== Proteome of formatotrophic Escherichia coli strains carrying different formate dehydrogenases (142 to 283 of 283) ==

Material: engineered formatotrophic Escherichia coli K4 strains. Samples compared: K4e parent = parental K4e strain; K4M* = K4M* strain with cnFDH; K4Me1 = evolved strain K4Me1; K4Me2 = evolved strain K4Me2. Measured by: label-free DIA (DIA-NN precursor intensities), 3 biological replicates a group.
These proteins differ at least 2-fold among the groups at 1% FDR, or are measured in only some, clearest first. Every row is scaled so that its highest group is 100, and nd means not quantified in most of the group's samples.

hisJ (Histidine-binding periplasmic protein): K4e parent = 38, K4M* = 77, K4Me1 = 100, K4Me2 = 98; anmK (Anhydro-N-acetylmuramic acid kinase): K4e parent = 29, K4M* = 88, K4Me1 = 100, K4Me2 = 88; adhE (Aldehyde-alcohol dehydrogenase): K4e parent = 100, K4M* = 51, K4Me1 = 60, K4Me2 = 41; poxB (Pyruvate dehydrogenase [ubiquinone]): K4e parent = 100, K4M* = 78, K4Me1 = 50, K4Me2 = 40; creA (Protein CreA): K4e parent = 31, K4M* = 100, K4Me1 = 92, K4Me2 = 86; deoB (Phosphopentomutase): K4e parent = 100, K4M* = 73, K4Me1 = 60, K4Me2 = 47; rplN (50S ribosomal protein L14): K4e parent = 100, K4M* = 48, K4Me1 = 56, K4Me2 = 44; hdhA (7-alpha-hydroxysteroid dehydrogenase): K4e parent = 39, K4M* = 84, K4Me1 = 98, K4Me2 = 100; typA (GTP-binding protein TypA/BipA): K4e parent = 100, K4M* = 54, K4Me1 = 48, K4Me2 = 48; mmuM (Homocysteine S-methyltransferase): K4e parent = 21, K4M* = 41, K4Me1 = 82, K4Me2 = 100; ygaU (Uncharacterized protein YgaU): K4e parent = 100, K4M* = 84, K4Me1 = 61, K4Me2 = 49.
katG (Catalase-peroxidase): K4e parent = 100, K4M* = 51, K4Me1 = 52, K4Me2 = 42; ghrA (Glyoxylate/hydroxypyruvate reductase A): K4e parent = 42, K4M* = 100, K4Me1 = 89, K4Me2 = 100; mscS (Small-conductance mechanosensitive channel): K4e parent = 100, K4M* = 59, K4Me1 = 43, K4Me2 = 41; dld (D-lactate dehydrogenase): K4e parent = 36, K4M* = 84, K4Me1 = 87, K4Me2 = 100; fadD (Long-chain-fatty-acid--CoA ligase): K4e parent = 28, K4M* = 72, K4Me1 = 71, K4Me2 = 100; rihC (Non-specific ribonucleoside hydrolase RihC): K4e parent = 29, K4M* = 46, K4Me1 = 69, K4Me2 = 100; slmA (Nucleoid occlusion factor SlmA): K4e parent = 23, K4M* = 43, K4Me1 = 84, K4Me2 = 100; purA (Adenylosuccinate synthetase): K4e parent = 100, K4M* = 43, K4Me1 = 47, K4Me2 = 39; actP (Cation/acetate symporter ActP): K4e parent = 34, K4M* = 69, K4Me1 = 100, K4Me2 = 98; gatC (Galactitol permease IIC component): K4e parent = 37, K4M* = 58, K4Me1 = 87, K4Me2 = 100; yqjK (Uncharacterized protein YqjK): K4e parent = 100, K4M* = 63, K4Me1 = 57, K4Me2 = 32.
ibpB (Small heat shock protein IbpB): K4e parent = 85, K4M* = 100, K4Me1 = 31, K4Me2 = 29; pyrI (Aspartate carbamoyltransferase regulatory chain): K4e parent = 38, K4M* = 90, K4Me1 = 100, K4Me2 = 55; gpsA (Glycerol-3-phosphate dehydrogenase): K4e parent = 100, K4M* = 88, K4Me1 = 42, K4Me2 = 48; xylF (D-xylose-binding periplasmic protein): K4e parent = 24, K4M* = 28, K4Me1 = 100, K4Me2 = 60; yhhX (Uncharacterized oxidoreductase YhhX): K4e parent = nd, K4M* = 97, K4Me1 = 100, K4Me2 = 25; panB (3-methyl-2-oxobutanoate hydroxymethyltransferase): K4e parent = 100, K4M* = 74, K4Me1 = 75, K4Me2 = 46; ynhG (Probable L,D-transpeptidase YnhG): K4e parent = 66, K4M* = 100, K4Me1 = 51, K4Me2 = 49; rlmJ (Ribosomal RNA large subunit methyltransferase J): K4e parent = 100, K4M* = 46, K4Me1 = 27, K4Me2 = 41; pgi (Glucose-6-phosphate isomerase): K4e parent = 100, K4M* = 50, K4Me1 = 50, K4Me2 = 46; sufS (Cysteine desulfurase): K4e parent = 100, K4M* = 70, K4Me1 = 48, K4Me2 = 33; ftsA (Cell division protein FtsA): K4e parent = 28, K4M* = 99, K4Me1 = 73, K4Me2 = 100.
grxB (Glutaredoxin-2): K4e parent = 100, K4M* = 56, K4Me1 = 47, K4Me2 = 48; kdsA (2-dehydro-3-deoxyphosphooctonate aldolase): K4e parent = 37, K4M* = 72, K4Me1 = 83, K4Me2 = 100; yiaF (Uncharacterized protein YiaF): K4e parent = 100, K4M* = 45, K4Me1 = 39, K4Me2 = 49; kgtP (Alpha-ketoglutarate permease): K4e parent = 36, K4M* = 79, K4Me1 = 95, K4Me2 = 100; ompC (Outer membrane protein C): K4e parent = 35, K4M* = 41, K4Me1 = 82, K4Me2 = 100; ilvE (Branched-chain-amino-acid aminotransferase): K4e parent = 39, K4M* = 54, K4Me1 = 77, K4Me2 = 100; metC (Cystathionine beta-lyase MetC): K4e parent = 39, K4M* = 67, K4Me1 = 76, K4Me2 = 100; nagE (PTS system N-acetylglucosamine-specific EIICBA component): K4e parent = 34, K4M* = 65, K4Me1 = 100, K4Me2 = 69; yceD (Uncharacterized protein YceD): K4e parent = 28, K4M* = 87, K4Me1 = 79, K4Me2 = 100; leuD (3-isopropylmalate dehydratase small subunit): K4e parent = 100, K4M* = 81, K4Me1 = 46, K4Me2 = 33; otsB (Trehalose-6-phosphate phosphatase): K4e parent = 90, K4M* = 100, K4Me1 = 40, K4Me2 = 36.
mdaB (Modulator of drug activity B): K4e parent = 100, K4M* = 41, K4Me1 = 67, K4Me2 = 60; ispG (4-hydroxy-3-methylbut-2-en-1-yl diphosphate synthase): K4e parent = 100, K4M* = 43, K4Me1 = 35, K4Me2 = 41; pcnB (Poly(A) polymerase I): K4e parent = 100, K4M* = 68, K4Me1 = 29, K4Me2 = 85; yeeN (Probable transcriptional regulatory protein YeeN): K4e parent = 29, K4M* = 62, K4Me1 = 80, K4Me2 = 100; manX (PTS system mannose-specific EIIAB component): K4e parent = 40, K4M* = 79, K4Me1 = 100, K4Me2 = 95; elbB (Enhancing lycopene biosynthesis protein 2): K4e parent = 34, K4M* = 66, K4Me1 = 69, K4Me2 = 100; rpmE (50S ribosomal protein L31): K4e parent = 100, K4M* = 49, K4Me1 = 40, K4Me2 = 38; corC (Magnesium and cobalt efflux protein CorC): K4e parent = 100, K4M* = 71, K4Me1 = 30, K4Me2 = 43; sufC (Probable ATP-dependent transporter SufC): K4e parent = 100, K4M* = 68, K4Me1 = 51, K4Me2 = 39; dppF (Dipeptide transport ATP-binding protein DppF): K4e parent = 45, K4M* = 74, K4Me1 = 64, K4Me2 = 100; mhpR (Mhp operon transcriptional activator): K4e parent = nd, K4M* = 41, K4Me1 = 73, K4Me2 = 100.
uspF (Universal stress protein F): K4e parent = 42, K4M* = 77, K4Me1 = 95, K4Me2 = 100; hisC (Histidinol-phosphate aminotransferase): K4e parent = 50, K4M* = 78, K4Me1 = 74, K4Me2 = 100; yajO (Uncharacterized oxidoreductase YajO): K4e parent = 100, K4M* = 65, K4Me1 = 54, K4Me2 = 40; selB (Selenocysteine-specific elongation factor): K4e parent = 100, K4M* = 56, K4Me1 = 80, K4Me2 = 37; rplB (50S ribosomal protein L2): K4e parent = 100, K4M* = 49, K4Me1 = 61, K4Me2 = 49; aspA (Aspartate ammonia-lyase): K4e parent = 46, K4M* = 73, K4Me1 = 73, K4Me2 = 100; raiA (Ribosome-associated inhibitor A): K4e parent = 37, K4M* = 60, K4Me1 = 75, K4Me2 = 100; gmhB (D-glycero-beta-D-manno-heptose-1,7-bisphosphate 7-phosphatase): K4e parent = 31, K4M* = 79, K4Me1 = 75, K4Me2 = 100; yhiH (Uncharacterized ABC transporter ATP-binding protein YhiH): K4e parent = 96, K4M* = 37, K4Me1 = 51, K4Me2 = 100; rpmD (50S ribosomal protein L30): K4e parent = 100, K4M* = 50, K4Me1 = 54, K4Me2 = 45; pyrH (Uridylate kinase): K4e parent = 37, K4M* = 38, K4Me1 = 100, K4Me2 = 67.
otsA (Alpha,alpha-trehalose-phosphate synthase): K4e parent = 100, K4M* = 82, K4Me1 = 49, K4Me2 = 39; ydhS (Uncharacterized protein YdhS): K4e parent = 92, K4M* = 100, K4Me1 = 50, K4Me2 = 33; rplM (50S ribosomal protein L13): K4e parent = 100, K4M* = 52, K4Me1 = 63, K4Me2 = 50; dadX (Alanine racemase, catabolic): K4e parent = 41, K4M* = 66, K4Me1 = 49, K4Me2 = 100; phoP (Transcriptional regulatory protein PhoP): K4e parent = 41, K4M* = 80, K4Me1 = 82, K4Me2 = 100; entB (Isochorismatase): K4e parent = 100, K4M* = 50, K4Me1 = 43, K4Me2 = 36; hisF (Imidazole glycerol phosphate synthase subunit HisF): K4e parent = 35, K4M* = 84, K4Me1 = 35, K4Me2 = 100; hldE (Bifunctional protein HldE): K4e parent = 39, K4M* = 40, K4Me1 = 91, K4Me2 = 100; ydiJ (Uncharacterized protein YdiJ): K4e parent = 100, K4M* = 56, K4Me1 = 41, K4Me2 = 56; yffS (Uncharacterized protein YffS): K4e parent = 39, K4M* = 86, K4Me1 = 100, K4Me2 = 95; pyrF (Orotidine 5'-phosphate decarboxylase): K4e parent = 36, K4M* = 77, K4Me1 = 90, K4Me2 = 100.
apt (Adenine phosphoribosyltransferase): K4e parent = 100, K4M* = 57, K4Me1 = 41, K4Me2 = 97; thiM (Hydroxyethylthiazole kinase): K4e parent = 100, K4M* = 87, K4Me1 = 62, K4Me2 = 35; ytfQ (ABC transporter periplasmic-binding protein YtfQ): K4e parent = 42, K4M* = 79, K4Me1 = 100, K4Me2 = 95; rplX (50S ribosomal protein L24): K4e parent = 100, K4M* = 50, K4Me1 = 56, K4Me2 = 49; uspA (Universal stress protein A): K4e parent = 100, K4M* = 46, K4Me1 = 53, K4Me2 = 49; gcd (Quinoprotein glucose dehydrogenase): K4e parent = 100, K4M* = 84, K4Me1 = 48, K4Me2 = 45; rimP (Ribosome maturation factor RimP): K4e parent = 41, K4M* = 60, K4Me1 = 93, K4Me2 = 100; macA (Macrolide export protein MacA): K4e parent = 37, K4M* = 49, K4Me1 = 40, K4Me2 = 100; kdgK (2-dehydro-3-deoxygluconokinase): K4e parent = 100, K4M* = 44, K4Me1 = 58, K4Me2 = 74; dcyD (D-cysteine desulfhydrase): K4e parent = 48, K4M* = 75, K4Me1 = 100, K4Me2 = 100; plsX (Phosphate acyltransferase): K4e parent = 100, K4M* = 67, K4Me1 = 56, K4Me2 = 41.
ubiF (2-octaprenyl-3-methyl-6-methoxy-1,4-benzoquinol hydroxylase): K4e parent = 100, K4M* = 67, K4Me1 = 58, K4Me2 = 44; nagB (Glucosamine-6-phosphate deaminase): K4e parent = 36, K4M* = 66, K4Me1 = 100, K4Me2 = 68; cyoA (Cytochrome bo(3) ubiquinol oxidase subunit 2): K4e parent = 44, K4M* = 85, K4Me1 = 86, K4Me2 = 100; frdA (Fumarate reductase flavoprotein subunit): K4e parent = 48, K4M* = 70, K4Me1 = 80, K4Me2 = 100; nudC (NADH pyrophosphatase): K4e parent = 89, K4M* = 100, K4Me1 = 38, K4Me2 = 65; rplT (50S ribosomal protein L20): K4e parent = 100, K4M* = 58, K4Me1 = 61, K4Me2 = 48; hslO (33 kDa chaperonin): K4e parent = 100, K4M* = 64, K4Me1 = 49, K4Me2 = 47; rplR (50S ribosomal protein L18): K4e parent = 100, K4M* = 78, K4Me1 = 82, K4Me2 = 47; frdB (Fumarate reductase iron-sulfur subunit): K4e parent = 47, K4M* = 65, K4Me1 = 76, K4Me2 = 100; rplO (50S ribosomal protein L15): K4e parent = 100, K4M* = 49, K4Me1 = 67, K4Me2 = 52; gltA (Citrate synthase): K4e parent = 50, K4M* = 62, K4Me1 = 100, K4Me2 = 66.
rpmA (50S ribosomal protein L27): K4e parent = 100, K4M* = 52, K4Me1 = 55, K4Me2 = 44; ilvC (Ketol-acid reductoisomerase): K4e parent = 100, K4M* = 72, K4Me1 = 63, K4Me2 = 49; selA (L-seryl-tRNA(Sec) selenium transferase): K4e parent = 100, K4M* = 43, K4Me1 = 74, K4Me2 = 45; guaB (Inosine-5'-monophosphate dehydrogenase): K4e parent = 100, K4M* = 47, K4Me1 = 49, K4Me2 = 64; yqjG (Glutathionyl-hydroquinone reductase YqjG): K4e parent = 100, K4M* = 77, K4Me1 = 43, K4Me2 = 42; yfeX (Probable deferrochelatase/peroxidase YfeX): K4e parent = 46, K4M* = 70, K4Me1 = 100, K4Me2 = 91; trpC (Tryptophan biosynthesis protein TrpCF): K4e parent = 100, K4M* = 61, K4Me1 = 54, K4Me2 = 43; rplS (50S ribosomal protein L19): K4e parent = 100, K4M* = 54, K4Me1 = 68, K4Me2 = 50; osmY (Osmotically-inducible protein Y): K4e parent = 93, K4M* = 100, K4Me1 = 57, K4Me2 = 47; curA (NADPH-dependent curcumin reductase): K4e parent = 100, K4M* = 68, K4Me1 = 51, K4Me2 = 47; rbsB (D-ribose-binding periplasmic protein): K4e parent = 47, K4M* = 64, K4Me1 = 100, K4Me2 = 72.
lipA (Lipoyl synthase): K4e parent = 100, K4M* = 40, K4Me1 = 73, K4Me2 = 88; cirA (Colicin I receptor): K4e parent = 42, K4M* = 98, K4Me1 = 82, K4Me2 = 100; fdhD (Sulfur carrier protein FdhD): K4e parent = nd, K4M* = 76, K4Me1 = 49, K4Me2 = 100; ybdH (Uncharacterized oxidoreductase YbdH): K4e parent = 42, K4M* = 61, K4Me1 = 57, K4Me2 = 100; rpiA (Ribose-5-phosphate isomerase A): K4e parent = 100, K4M* = 58, K4Me1 = 48, K4Me2 = 58; cspE (Cold shock-like protein CspE): K4e parent = 100, K4M* = 42, K4Me1 = 47, K4Me2 = 45; rplE (50S ribosomal protein L5): K4e parent = 100, K4M* = 56, K4Me1 = 65, K4Me2 = 49; yjbR (Uncharacterized protein YjbR): K4e parent = 100, K4M* = 69, K4Me1 = 60, K4Me2 = 42; rplW (50S ribosomal protein L23): K4e parent = 100, K4M* = 59, K4Me1 = 60, K4Me2 = 46; yqhD (Alcohol dehydrogenase YqhD): K4e parent = 100, K4M* = 55, K4Me1 = 65, K4Me2 = 49; grpE (Protein GrpE): K4e parent = 100, K4M* = 61, K4Me1 = 67, K4Me2 = 46.
dcrB (Protein DcrB): K4e parent = 100, K4M* = 46, K4Me1 = 58, K4Me2 = 82; clpX (ATP-dependent Clp protease ATP-binding subunit ClpX): K4e parent = 100, K4M* = 62, K4Me1 = 47, K4Me2 = 64; yfcZ (UPF0381 protein YfcZ): K4e parent = 100, K4M* = 58, K4Me1 = 74, K4Me2 = 47; grcA (Autonomous glycyl radical cofactor): K4e parent = 81, K4M* = 48, K4Me1 = 100, K4Me2 = 59; coaBC (Coenzyme A biosynthesis bifunctional protein CoaBC): K4e parent = 78, K4M* = 48, K4Me1 = 66, K4Me2 = 100; neo (Aminoglycoside 3'-phosphotransferase): K4e parent = nd, K4M* = 100, K4Me1 = 91, K4Me2 = 76; fdsB (NAD-dependent formate dehydrogenase beta subunit): K4e parent = nd, K4M* = 100, K4Me1 = 85, K4Me2 = 100; IDHYPGGQTLPTPK (Formate dehydrogenase): K4e parent = 100, K4M* = nd, K4Me1 = nd, K4Me2 = nd; YLESNGHTLVVTSDKDGPDSVFER (Formate dehydrogenase): K4e parent = 100, K4M* = nd, K4Me1 = nd, K4Me2 = nd; PIRDEYLIVQGGALAGTGAHSYSK (Formate dehydrogenase): K4e parent = 100, K4M* = nd, K4Me1 = nd, K4Me2 = nd; GGWNIADCVSHAYDLEAMHVGTVAAGR (Formate dehydrogenase): K4e parent = 100, K4M* = nd, K4Me1 = nd, K4Me2 = nd.
NYLPSHEWAR (Formate dehydrogenase): K4e parent = 100, K4M* = nd, K4Me1 = nd, K4Me2 = nd; ELVDADVVISQPFWPAYLTPER (Formate dehydrogenase): K4e parent = 100, K4M* = nd, K4Me1 = nd, K4Me2 = nd; ulaE (L-ribulose-5-phosphate 3-epimerase UlaE): K4e parent = 100, K4M* = nd, K4Me1 = nd, K4Me2 = nd; ELNLTWHATR (Formate dehydrogenase): K4e parent = 100, K4M* = nd, K4Me1 = nd, K4Me2 = nd; EILECFFEGR (Formate dehydrogenase): K4e parent = 100, K4M* = nd, K4Me1 = nd, K4Me2 = nd; LALTAGIGSDHVDLQSAIDR (Formate dehydrogenase): K4e parent = 100, K4M* = nd, K4Me1 = nd, K4Me2 = nd; LAGYAGDVWFPQPAPK (Formate dehydrogenase): K4e parent = 100, K4M* = nd, K4Me1 = nd, K4Me2 = nd; LAPFDVHLHYTDR (Formate dehydrogenase): K4e parent = 100, K4M* = nd, K4Me1 = nd, K4Me2 = nd; VLCVLYDDPVDGYPK (Formate dehydrogenase): K4e parent = 100, K4M* = nd, K4Me1 = nd, K4Me2 = nd; AIDFTPGQLLGSVSGELGLR (Formate dehydrogenase): K4e parent = 100, K4M* = nd, K4Me1 = nd, K4Me2 = nd.